Title: Escherichia coli MG1655 whole-cell proteome in wild type, ΔdnaKJ and ΔdnaKJΔlon strains

Escherichia coli MG1655 and two derivatives were grown in rich LB medium to logarithmic phase, and total cell protein was analysed. One derivative lacks dnaK and dnaJ, which encode the Hsp70 chaperone DnaK and its co-chaperone DnaJ. The other also lacks lon, which encodes the major ATP-dependent protease that clears misfolded proteins. DnaK and DnaJ also repress the heat shock sigma factor σ32, so losing them is expected to change heat shock gene expression.

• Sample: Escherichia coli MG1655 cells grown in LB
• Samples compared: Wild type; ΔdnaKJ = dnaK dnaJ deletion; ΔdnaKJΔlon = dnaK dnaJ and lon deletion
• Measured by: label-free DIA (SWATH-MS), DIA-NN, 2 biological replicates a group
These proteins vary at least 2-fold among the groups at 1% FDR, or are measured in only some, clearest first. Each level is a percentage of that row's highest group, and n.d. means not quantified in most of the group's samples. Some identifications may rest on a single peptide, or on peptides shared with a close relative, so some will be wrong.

Gene,Accession,Wild type,ΔdnaKJ,ΔdnaKJΔlon
ibpA,P0C054,1,73,100
ibpB,P0C058,<1,71,100
clpB,P63284,4,72,100
hdeA,P0AES9,100,2,8
lacZ,P00722,6,67,100
dnaK,P0A6Y8,100,5,n.d.
ycjF,P0A8R7,3,79,100
slp,P37194,100,n.d.,3
htpG,P0A6Z3,7,71,100
ybeD,P0A8J4,9,51,100
hslU,P0A6H5,11,81,100
nanY,P39353,7,100,21
groES,P0A6F9,11,83,100
groEL,P0A6F5,11,83,100
prlC,P27298,12,83,100
malE,P0AEX9,100,20,10
mfd,P30958,12,73,100
cnoX,P77395,12,80,100
hdeB,P0AET2,100,n.d.,6
tdcB,P0AGF6,100,3,10
garR,P0ABQ2,100,10,8
ldhA,P52643,15,85,100
hslO,P0A6Y5,11,81,100
malM,P03841,100,32,17
malK,P68187,100,24,12
manY,P69801,100,11,9
tdcE,P42632,100,5,13
ompF,P02931,33,100,12
manX,P69797,100,23,19
srlD,P05707,100,20,54
ybeY,P0A898,20,91,100
ygaM,P0ADQ7,100,18,16
gadA/gadB,P69908,100,12,14
yqjD,P64581,100,23,21
ybeZ,P0A9K3,19,79,100
hslV,P0A7B8,11,88,100
aceA,P0A9G6,20,100,53
yagU,P0AAA1,23,77,100
elaB,P0AEH5,100,21,15
rpoS,P13445,17,30,100
hslJ,P52644,17,100,92
nfuA,P63020,17,73,100
manZ,P69805,100,16,12
rpoD,P00579,22,38,100
malP,P00490,100,31,25
srlE,P56580,95,100,20
rsmJ,P68567,19,91,100
htpX,P23894,20,88,100
aceB,P08997,21,100,58
rlmE,P0C0R7,21,100,91
malQ,P15977,100,29,20
katE,P21179,100,22,23
ydeN,P77318,100,22,38
dadX,P29012,26,100,95
tdcC,P0AAD8,100,n.d.,18
ecnB,P0ADB7,100,46,20
yccJ,P0AB14,100,24,34
artI,P30859,100,34,25
fumB,P14407,100,22,23
yjjI,P37342,100,25,83
yrdA,P0A9W9,26,55,100
yrbL,P64610,18,19,100
tsuB,P33014,22,22,100
fecA,P13036,100,n.d.,19
nanA,P0A6L4,29,100,50
glsA1,P77454,100,17,n.d.
nirB,P08201,100,36,27
yhbW,P0ADV5,33,22,100
sucA,P0AFG3,36,100,84
nfsA,P17117,70,28,100
srlB,P05706,100,31,57
pyrB,P0A786,100,30,23
sucD,P0AGE9,35,100,83
erpA,P0ACC3,86,31,100
lapA,P0ACV4,27,78,100
wrbA,P0A8G6,100,28,37
kbp,P0ADE6,100,36,31
clpX,P0A6H1,37,81,100
bfr,P0ABD3,100,26,25
osmC,P0C0L2,100,30,30
ftsH,P0AAI3,38,100,94
soxS,P0A9E2,n.d.,21,100
pyrI,P0A7F3,100,27,25
topA,P06612,32,75,100
ygiW,P0ADU5,100,26,28
hspQ,P0AB20,n.d.,31,100
caiF,P0AE58,24,n.d.,100
sucB,P0AFG6,38,100,76
ppnP,P0C037,85,35,100
glpC,P0A996,100,26,39
glpA,P0A9C0,100,34,44
grcA,P68066,100,37,43
hflC,P0ABC3,41,100,91
nanE,P0A761,39,100,58
nanM,P39371,23,100,31
ndk,P0A763,41,100,78
frdB,P0AC47,100,36,45
zntR,P0ACS5,n.d.,28,100
nanK,P45425,38,100,55
clpP,P0A6G7,42,86,100
ptsG,P69786,100,46,35
putA,P09546,34,100,70
asnA,P00963,48,33,100
nemA,P77258,100,36,85
sdhA,P0AC41,39,100,84
sdhB,P07014,44,100,96
fbaB,P0A991,100,39,33
yibT,Q2M7R5,100,35,76
folP,P0AC13,37,100,91
tktB,P33570,100,29,31
hflK,P0ABC7,41,100,97
osmY,P0AFH8,100,58,39
ybjP,P75818,100,41,48
dps,P0ABT2,100,41,53
frdC,P0A8Q0,100,36,55
hdhA,P0AET8,73,43,100
cysB,P0A9F3,41,78,100
frdA,P00363,100,37,41
pspE,P23857,100,66,42
gltA,P0ABH7,43,100,83
gatD,P0A9S3,59,44,100
ubiT,P64599,100,38,36
fimC,P31697,34,n.d.,100
cspD,P0A968,100,41,65
rph,P0CG19,41,74,100
sra,P68191,100,33,44
aldA,P25553,47,99,100
ribE,P61714,39,81,100
lldD,P33232,47,100,69
yehZ,P33362,100,35,n.d.
rstA,P52108,45,74,100
thiL,P0AGG0,43,86,100
gatB,P37188,100,47,82
fumA,P0AC33,49,87,100
yoaC,P64490,100,36,61
cyoA,P0ABJ1,44,100,79
alsB,P39265,41,100,69
uvrY,P0AED5,100,40,90
maeB,P76558,48,88,100
carA,P0A6F1,100,51,44
oppD,P76027,45,100,93
preA,P25889,91,44,100
sucC,P0A836,39,100,90
corC,P0AE78,43,79,100
osmE,P0ADB1,100,48,46
gdhA,P00370,46,80,100
acs,P27550,42,100,68
rapA,P60240,49,100,73
malT,P06993,100,51,40
mlc,P50456,40,89,100
ppiA,P0AFL3,100,71,43
mprA,P0ACR9,100,40,51
carB,P00968,100,50,48
phoP,P23836,42,77,100
sodA,P00448,100,50,98
yqhD,Q46856,79,46,100
yhbY,P0AGK4,100,58,48
hybO,P69741,65,45,100
ybjX,P75829,51,48,100
raiA,P0AD49,100,49,68
yajD,P0AAQ2,95,47,100
ygiN,P0ADU2,85,48,100
trpA,P0A877,47,69,100
focA,P0AC23,100,64,49
ybaY,P77717,100,63,48
dsdA,P00926,100,78,48
dmsB,P18776,100,49,91
speE,P09158,48,100,66
ahr,P27250,100,51,50

DnaK is barely detected in the ΔdnaKJ strain and not detected in the ΔdnaKJΔlon strain, as the deletions predict. Heat shock chaperones and proteases, including IbpA, IbpB, ClpB, HtpG, GroEL/GroES and HslU, rise in the ΔdnaKJ strain and rise further when lon is also deleted, in line with loss of DnaK's feedback on σ32. The acid stress chaperones HdeA and HdeB, and maltose and mannose uptake proteins, are highest in the wild type; strains lacking dnaKJ are also known to acquire suppressor mutations, which may add to the differences.